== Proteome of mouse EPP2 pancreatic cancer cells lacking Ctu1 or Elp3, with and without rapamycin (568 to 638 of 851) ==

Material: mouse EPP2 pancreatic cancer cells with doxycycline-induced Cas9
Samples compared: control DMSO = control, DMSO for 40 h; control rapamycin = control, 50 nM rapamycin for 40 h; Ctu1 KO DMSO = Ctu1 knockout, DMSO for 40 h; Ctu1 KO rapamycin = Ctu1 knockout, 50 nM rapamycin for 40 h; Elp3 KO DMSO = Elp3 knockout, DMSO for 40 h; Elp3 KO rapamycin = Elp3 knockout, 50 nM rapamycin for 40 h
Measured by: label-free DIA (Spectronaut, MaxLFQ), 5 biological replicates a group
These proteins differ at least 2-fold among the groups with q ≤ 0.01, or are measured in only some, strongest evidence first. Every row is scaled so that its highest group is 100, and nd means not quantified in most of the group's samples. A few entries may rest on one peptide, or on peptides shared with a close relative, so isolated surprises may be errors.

{"gene": "Msrb3", "protein": "Methionine-R-sulfoxide reductase B3, mitochondrial", "control DMSO": 41, "control rapamycin": 64, "Ctu1 KO DMSO": 66, "Ctu1 KO rapamycin": 100, "Elp3 KO DMSO": 66, "Elp3 KO rapamycin": 84}
{"gene": "Pld3", "protein": "5'-3' exonuclease PLD3", "control DMSO": 41, "control rapamycin": 55, "Ctu1 KO DMSO": 41, "Ctu1 KO rapamycin": 79, "Elp3 KO DMSO": 43, "Elp3 KO rapamycin": 100}
{"gene": "Rgs10", "protein": "Regulator of G-protein signaling 10", "control DMSO": 83, "control rapamycin": 51, "Ctu1 KO DMSO": 100, "Ctu1 KO rapamycin": 47, "Elp3 KO DMSO": 83, "Elp3 KO rapamycin": 44}
{"gene": "Abhd5", "protein": "1-acylglycerol-3-phosphate O-acyltransferase ABHD5", "control DMSO": 68, "control rapamycin": 47, "Ctu1 KO DMSO": 86, "Ctu1 KO rapamycin": 100, "Elp3 KO DMSO": 94, "Elp3 KO rapamycin": 91}
{"gene": "Cdca7", "protein": "Cell division cycle-associated protein 7", "control DMSO": 79, "control rapamycin": 100, "Ctu1 KO DMSO": 80, "Ctu1 KO rapamycin": 40, "Elp3 KO DMSO": 79, "Elp3 KO rapamycin": 40}
{"gene": "Pdcd4", "protein": "Programmed cell death protein 4", "control DMSO": 52, "control rapamycin": 100, "Ctu1 KO DMSO": 37, "Ctu1 KO rapamycin": 79, "Elp3 KO DMSO": 32, "Elp3 KO rapamycin": 76}
{"gene": "Pimreg", "protein": "Protein PIMREG", "control DMSO": 100, "control rapamycin": 100, "Ctu1 KO DMSO": 99, "Ctu1 KO rapamycin": 63, "Elp3 KO DMSO": 86, "Elp3 KO rapamycin": 49}
{"gene": "Rigi", "protein": "Antiviral innate immune response receptor RIG-I", "control DMSO": 28, "control rapamycin": 52, "Ctu1 KO DMSO": 40, "Ctu1 KO rapamycin": 100, "Elp3 KO DMSO": 34, "Elp3 KO rapamycin": 84}
{"gene": "Kdm5c", "protein": "Lysine-specific demethylase 5C", "control DMSO": 100, "control rapamycin": 75, "Ctu1 KO DMSO": 73, "Ctu1 KO rapamycin": 46, "Elp3 KO DMSO": 55, "Elp3 KO rapamycin": 46}
{"gene": "Cenpp", "protein": "Centromere protein P", "control DMSO": 80, "control rapamycin": 100, "Ctu1 KO DMSO": 73, "Ctu1 KO rapamycin": 53, "Elp3 KO DMSO": 61, "Elp3 KO rapamycin": 45}
{"gene": "Dnajc17", "protein": "DnaJ homolog subfamily C member 17", "control DMSO": 100, "control rapamycin": 72, "Ctu1 KO DMSO": 74, "Ctu1 KO rapamycin": 53, "Elp3 KO DMSO": 69, "Elp3 KO rapamycin": 50}
{"gene": "Psme2", "protein": "Proteasome activator complex subunit 2", "control DMSO": 43, "control rapamycin": 68, "Ctu1 KO DMSO": 59, "Ctu1 KO rapamycin": 100, "Elp3 KO DMSO": 62, "Elp3 KO rapamycin": 88}
{"gene": "Myl6", "protein": "Myosin light polypeptide 6", "control DMSO": 30, "control rapamycin": 64, "Ctu1 KO DMSO": 44, "Ctu1 KO rapamycin": 75, "Elp3 KO DMSO": 49, "Elp3 KO rapamycin": 100}
{"gene": "Hsd17b11", "protein": "Estradiol 17-beta-dehydrogenase 11", "control DMSO": 49, "control rapamycin": 58, "Ctu1 KO DMSO": 57, "Ctu1 KO rapamycin": 100, "Elp3 KO DMSO": 47, "Elp3 KO rapamycin": 91}
{"gene": "Jade3", "protein": "Protein Jade-3", "control DMSO": 100, "control rapamycin": 76, "Ctu1 KO DMSO": 79, "Ctu1 KO rapamycin": 43, "Elp3 KO DMSO": 79, "Elp3 KO rapamycin": 52}
{"gene": "Rex1bd", "protein": "Required for excision 1-B domain-containing protein", "control DMSO": 100, "control rapamycin": 83, "Ctu1 KO DMSO": 84, "Ctu1 KO rapamycin": 38, "Elp3 KO DMSO": 60, "Elp3 KO rapamycin": 47}
{"gene": "Aven", "protein": "Cell death regulator Aven", "control DMSO": 100, "control rapamycin": 77, "Ctu1 KO DMSO": 96, "Ctu1 KO rapamycin": 52, "Elp3 KO DMSO": 70, "Elp3 KO rapamycin": 36}
{"gene": "Haus2", "protein": "HAUS augmin-like complex subunit 2", "control DMSO": 100, "control rapamycin": 88, "Ctu1 KO DMSO": 78, "Ctu1 KO rapamycin": 38, "Elp3 KO DMSO": 56, "Elp3 KO rapamycin": 37}
{"gene": "Ess2", "protein": "Splicing factor ESS-2 homolog", "control DMSO": 100, "control rapamycin": 93, "Ctu1 KO DMSO": 98, "Ctu1 KO rapamycin": 60, "Elp3 KO DMSO": 74, "Elp3 KO rapamycin": 48}
{"gene": "Ube2g2", "protein": "Ubiquitin-conjugating enzyme E2 G2", "control DMSO": 100, "control rapamycin": 85, "Ctu1 KO DMSO": 93, "Ctu1 KO rapamycin": 46, "Elp3 KO DMSO": 66, "Elp3 KO rapamycin": 29}
{"gene": "Txnip", "protein": "Thioredoxin-interacting protein", "control DMSO": 41, "control rapamycin": 40, "Ctu1 KO DMSO": 53, "Ctu1 KO rapamycin": 74, "Elp3 KO DMSO": 56, "Elp3 KO rapamycin": 100}
{"gene": "Pbxip1", "protein": "Pre-B-cell leukemia transcription factor-interacting protein 1", "control DMSO": 40, "control rapamycin": 40, "Ctu1 KO DMSO": 51, "Ctu1 KO rapamycin": 100, "Elp3 KO DMSO": 44, "Elp3 KO rapamycin": 78}
{"gene": "Bphl", "protein": "Serine hydrolase BPHL", "control DMSO": 42, "control rapamycin": 61, "Ctu1 KO DMSO": 48, "Ctu1 KO rapamycin": 100, "Elp3 KO DMSO": 47, "Elp3 KO rapamycin": 86}
{"gene": "Ece1", "protein": "Endothelin-converting enzyme 1", "control DMSO": 35, "control rapamycin": 51, "Ctu1 KO DMSO": 50, "Ctu1 KO rapamycin": 79, "Elp3 KO DMSO": 47, "Elp3 KO rapamycin": 100}
{"gene": "Krt19", "protein": "Keratin, type I cytoskeletal 19", "control DMSO": 60, "control rapamycin": 46, "Ctu1 KO DMSO": 40, "Ctu1 KO rapamycin": 71, "Elp3 KO DMSO": 52, "Elp3 KO rapamycin": 100}
{"gene": "Utp14b", "protein": "U3 small nucleolar RNA-associated protein 14 homolog B", "control DMSO": 100, "control rapamycin": 89, "Ctu1 KO DMSO": 76, "Ctu1 KO rapamycin": 50, "Elp3 KO DMSO": 71, "Elp3 KO rapamycin": 57}
{"gene": "Glce", "protein": "D-glucuronyl C5-epimerase", "control DMSO": 47, "control rapamycin": 47, "Ctu1 KO DMSO": 68, "Ctu1 KO rapamycin": 79, "Elp3 KO DMSO": 96, "Elp3 KO rapamycin": 100}
{"gene": "Hspb1", "protein": "Heat shock protein beta-1", "control DMSO": 100, "control rapamycin": 97, "Ctu1 KO DMSO": 58, "Ctu1 KO rapamycin": 55, "Elp3 KO DMSO": 43, "Elp3 KO rapamycin": 49}
{"gene": "Hace1", "protein": "E3 ubiquitin-protein ligase HACE1", "control DMSO": 42, "control rapamycin": 73, "Ctu1 KO DMSO": 65, "Ctu1 KO rapamycin": 84, "Elp3 KO DMSO": 56, "Elp3 KO rapamycin": 100}
{"gene": "Slc1a4", "protein": "Neutral amino acid transporter A", "control DMSO": 62, "control rapamycin": 37, "Ctu1 KO DMSO": 70, "Ctu1 KO rapamycin": 68, "Elp3 KO DMSO": 100, "Elp3 KO rapamycin": 83}
{"gene": "Gsdmd", "protein": "Gasdermin-D", "control DMSO": 38, "control rapamycin": 46, "Ctu1 KO DMSO": 66, "Ctu1 KO rapamycin": 96, "Elp3 KO DMSO": 71, "Elp3 KO rapamycin": 100}
{"gene": "Isy1", "protein": "Pre-mRNA-splicing factor ISY1 homolog", "control DMSO": 100, "control rapamycin": 73, "Ctu1 KO DMSO": 80, "Ctu1 KO rapamycin": 50, "Elp3 KO DMSO": 76, "Elp3 KO rapamycin": 51}
{"gene": "Lnpep", "protein": "Leucyl-cystinyl aminopeptidase", "control DMSO": 52, "control rapamycin": 49, "Ctu1 KO DMSO": 60, "Ctu1 KO rapamycin": 79, "Elp3 KO DMSO": 79, "Elp3 KO rapamycin": 100}
{"gene": "Pxn", "protein": "Paxillin", "control DMSO": 45, "control rapamycin": 62, "Ctu1 KO DMSO": 58, "Ctu1 KO rapamycin": 100, "Elp3 KO DMSO": 68, "Elp3 KO rapamycin": 89}
{"gene": "Ptgs2", "protein": "Prostaglandin G/H synthase 2", "control DMSO": 44, "control rapamycin": 76, "Ctu1 KO DMSO": 54, "Ctu1 KO rapamycin": 69, "Elp3 KO DMSO": 67, "Elp3 KO rapamycin": 100}
{"gene": "Dtl", "protein": "Denticleless protein homolog", "control DMSO": 85, "control rapamycin": 94, "Ctu1 KO DMSO": 100, "Ctu1 KO rapamycin": 61, "Elp3 KO DMSO": 84, "Elp3 KO rapamycin": 43}
{"gene": "Tfap2a", "protein": "Transcription factor AP-2-alpha", "control DMSO": 100, "control rapamycin": 78, "Ctu1 KO DMSO": 61, "Ctu1 KO rapamycin": 36, "Elp3 KO DMSO": 59, "Elp3 KO rapamycin": 42}
{"gene": "Arhgap22", "protein": "Rho GTPase-activating protein 22", "control DMSO": 49, "control rapamycin": 61, "Ctu1 KO DMSO": 70, "Ctu1 KO rapamycin": 100, "Elp3 KO DMSO": 67, "Elp3 KO rapamycin": 88}
{"gene": "Cnpy2", "protein": "Protein canopy homolog 2", "control DMSO": 35, "control rapamycin": 63, "Ctu1 KO DMSO": 53, "Ctu1 KO rapamycin": 87, "Elp3 KO DMSO": 60, "Elp3 KO rapamycin": 100}
{"gene": "Snrnp35", "protein": "U11/U12 small nuclear ribonucleoprotein 35 kDa protein", "control DMSO": 91, "control rapamycin": 100, "Ctu1 KO DMSO": 87, "Ctu1 KO rapamycin": 39, "Elp3 KO DMSO": 73, "Elp3 KO rapamycin": 41}
{"gene": "Tfrc", "protein": "Transferrin receptor protein 1", "control DMSO": 100, "control rapamycin": 68, "Ctu1 KO DMSO": 77, "Ctu1 KO rapamycin": 35, "Elp3 KO DMSO": 96, "Elp3 KO rapamycin": 42}
{"gene": "F8a1", "protein": "40-kDa huntingtin-associated protein", "control DMSO": 50, "control rapamycin": 62, "Ctu1 KO DMSO": 73, "Ctu1 KO rapamycin": 93, "Elp3 KO DMSO": 67, "Elp3 KO rapamycin": 100}
{"gene": "Mcm10", "protein": "Protein MCM10 homolog", "control DMSO": 100, "control rapamycin": 100, "Ctu1 KO DMSO": 89, "Ctu1 KO rapamycin": 51, "Elp3 KO DMSO": 82, "Elp3 KO rapamycin": 47}
{"gene": "Anp32a", "protein": "Acidic leucine-rich nuclear phosphoprotein 32 family member A", "control DMSO": 100, "control rapamycin": 97, "Ctu1 KO DMSO": 76, "Ctu1 KO rapamycin": 57, "Elp3 KO DMSO": 62, "Elp3 KO rapamycin": 49}
{"gene": "Slc33a1", "protein": "Acetyl-coenzyme A transporter 1", "control DMSO": 49, "control rapamycin": 56, "Ctu1 KO DMSO": 51, "Ctu1 KO rapamycin": 78, "Elp3 KO DMSO": 66, "Elp3 KO rapamycin": 100}
{"gene": "Ddx49", "protein": "Probable ATP-dependent RNA helicase DDX49", "control DMSO": 100, "control rapamycin": 77, "Ctu1 KO DMSO": 81, "Ctu1 KO rapamycin": 48, "Elp3 KO DMSO": 94, "Elp3 KO rapamycin": 61}
{"gene": "Anxa6", "protein": "Annexin A6", "control DMSO": 43, "control rapamycin": 71, "Ctu1 KO DMSO": 56, "Ctu1 KO rapamycin": 100, "Elp3 KO DMSO": 48, "Elp3 KO rapamycin": 80}
{"gene": "Snrpc", "protein": "U1 small nuclear ribonucleoprotein C", "control DMSO": 100, "control rapamycin": 79, "Ctu1 KO DMSO": 79, "Ctu1 KO rapamycin": 47, "Elp3 KO DMSO": 71, "Elp3 KO rapamycin": 47}
{"gene": "Numbl", "protein": "Numb-like protein", "control DMSO": 70, "control rapamycin": 71, "Ctu1 KO DMSO": 64, "Ctu1 KO rapamycin": 100, "Elp3 KO DMSO": 49, "Elp3 KO rapamycin": 95}
{"gene": "Csgalnact2", "protein": "Chondroitin sulfate N-acetylgalactosaminyltransferase 2", "control DMSO": 35, "control rapamycin": 36, "Ctu1 KO DMSO": 36, "Ctu1 KO rapamycin": 59, "Elp3 KO DMSO": 41, "Elp3 KO rapamycin": 100}
{"gene": "Rimoc1", "protein": "RAB7A-interacting MON1-CCZ1 complex subunit 1", "control DMSO": 51, "control rapamycin": 57, "Ctu1 KO DMSO": 48, "Ctu1 KO rapamycin": 82, "Elp3 KO DMSO": 47, "Elp3 KO rapamycin": 100}
{"gene": "Rpf2", "protein": "Ribosome production factor 2 homolog", "control DMSO": 100, "control rapamycin": 78, "Ctu1 KO DMSO": 76, "Ctu1 KO rapamycin": 50, "Elp3 KO DMSO": 92, "Elp3 KO rapamycin": 70}
{"gene": "Alg1", "protein": "Chitobiosyldiphosphodolichol beta-mannosyltransferase", "control DMSO": 44, "control rapamycin": 51, "Ctu1 KO DMSO": 64, "Ctu1 KO rapamycin": 89, "Elp3 KO DMSO": 75, "Elp3 KO rapamycin": 100}
{"gene": "Pofut2", "protein": "GDP-fucose protein O-fucosyltransferase 2", "control DMSO": 49, "control rapamycin": 67, "Ctu1 KO DMSO": 64, "Ctu1 KO rapamycin": 100, "Elp3 KO DMSO": 77, "Elp3 KO rapamycin": 89}
{"gene": "Uros", "protein": "Uroporphyrinogen-III synthase", "control DMSO": 49, "control rapamycin": 91, "Ctu1 KO DMSO": 60, "Ctu1 KO rapamycin": 97, "Elp3 KO DMSO": 69, "Elp3 KO rapamycin": 100}
{"gene": "Tmem126b", "protein": "Complex I assembly factor TMEM126B, mitochondrial", "control DMSO": 61, "control rapamycin": 46, "Ctu1 KO DMSO": 63, "Ctu1 KO rapamycin": 95, "Elp3 KO DMSO": 73, "Elp3 KO rapamycin": 100}
{"gene": "Lxn", "protein": "Latexin", "control DMSO": 47, "control rapamycin": 70, "Ctu1 KO DMSO": 63, "Ctu1 KO rapamycin": 97, "Elp3 KO DMSO": 67, "Elp3 KO rapamycin": 100}
{"gene": "Wdr75", "protein": "WD repeat-containing protein 75", "control DMSO": 100, "control rapamycin": 75, "Ctu1 KO DMSO": 78, "Ctu1 KO rapamycin": 46, "Elp3 KO DMSO": 94, "Elp3 KO rapamycin": 51}
{"gene": "Tecpr1", "protein": "Tectonin beta-propeller repeat-containing protein 1", "control DMSO": 48, "control rapamycin": 59, "Ctu1 KO DMSO": 48, "Ctu1 KO rapamycin": 94, "Elp3 KO DMSO": 49, "Elp3 KO rapamycin": 100}
{"gene": "Uqcrb", "protein": "Cytochrome b-c1 complex subunit 7", "control DMSO": 100, "control rapamycin": 66, "Ctu1 KO DMSO": 73, "Ctu1 KO rapamycin": 49, "Elp3 KO DMSO": 71, "Elp3 KO rapamycin": 54}
{"gene": "Leng1", "protein": "Leukocyte receptor cluster member 1 homolog", "control DMSO": 100, "control rapamycin": 80, "Ctu1 KO DMSO": 67, "Ctu1 KO rapamycin": 57, "Elp3 KO DMSO": 68, "Elp3 KO rapamycin": 45}
{"gene": "Dnttip2", "protein": "Deoxynucleotidyltransferase terminal-interacting protein 2", "control DMSO": 100, "control rapamycin": 73, "Ctu1 KO DMSO": 75, "Ctu1 KO rapamycin": 55, "Elp3 KO DMSO": 76, "Elp3 KO rapamycin": 48}
{"gene": "Decr2", "protein": "Peroxisomal 2,4-dienoyl-CoA reductase [(3E)-enoyl-CoA-producing]", "control DMSO": 47, "control rapamycin": 66, "Ctu1 KO DMSO": 55, "Ctu1 KO rapamycin": 100, "Elp3 KO DMSO": 49, "Elp3 KO rapamycin": 92}
{"gene": "Wdr47", "protein": "WD repeat-containing protein 47", "control DMSO": 45, "control rapamycin": 49, "Ctu1 KO DMSO": 57, "Ctu1 KO rapamycin": 74, "Elp3 KO DMSO": 53, "Elp3 KO rapamycin": 100}
{"gene": "Phka2", "protein": "Phosphorylase b kinase regulatory subunit alpha, liver isoform", "control DMSO": 49, "control rapamycin": 78, "Ctu1 KO DMSO": 67, "Ctu1 KO rapamycin": 91, "Elp3 KO DMSO": 62, "Elp3 KO rapamycin": 100}
{"gene": "Rbm38", "protein": "RNA-binding protein 38", "control DMSO": 100, "control rapamycin": 77, "Ctu1 KO DMSO": 88, "Ctu1 KO rapamycin": 56, "Elp3 KO DMSO": 78, "Elp3 KO rapamycin": 44}
{"gene": "Pno1", "protein": "RNA-binding protein PNO1", "control DMSO": 100, "control rapamycin": 77, "Ctu1 KO DMSO": 86, "Ctu1 KO rapamycin": 50, "Elp3 KO DMSO": 90, "Elp3 KO rapamycin": 51}
{"gene": "Brwd1", "protein": "Bromodomain and WD repeat-containing protein 1", "control DMSO": 100, "control rapamycin": 87, "Ctu1 KO DMSO": 86, "Ctu1 KO rapamycin": 64, "Elp3 KO DMSO": 68, "Elp3 KO rapamycin": 49}
{"gene": "Zranb2", "protein": "Zinc finger Ran-binding domain-containing protein 2", "control DMSO": 100, "control rapamycin": 93, "Ctu1 KO DMSO": 81, "Ctu1 KO rapamycin": 57, "Elp3 KO DMSO": 76, "Elp3 KO rapamycin": 49}
{"gene": "Itga6", "protein": "Integrin alpha-6", "control DMSO": 50, "control rapamycin": 47, "Ctu1 KO DMSO": 56, "Ctu1 KO rapamycin": 95, "Elp3 KO DMSO": 73, "Elp3 KO rapamycin": 100}
{"gene": "Oasl1", "protein": "2'-5'-oligoadenylate synthase-like protein 1", "control DMSO": 37, "control rapamycin": 56, "Ctu1 KO DMSO": 63, "Ctu1 KO rapamycin": 79, "Elp3 KO DMSO": 56, "Elp3 KO rapamycin": 100}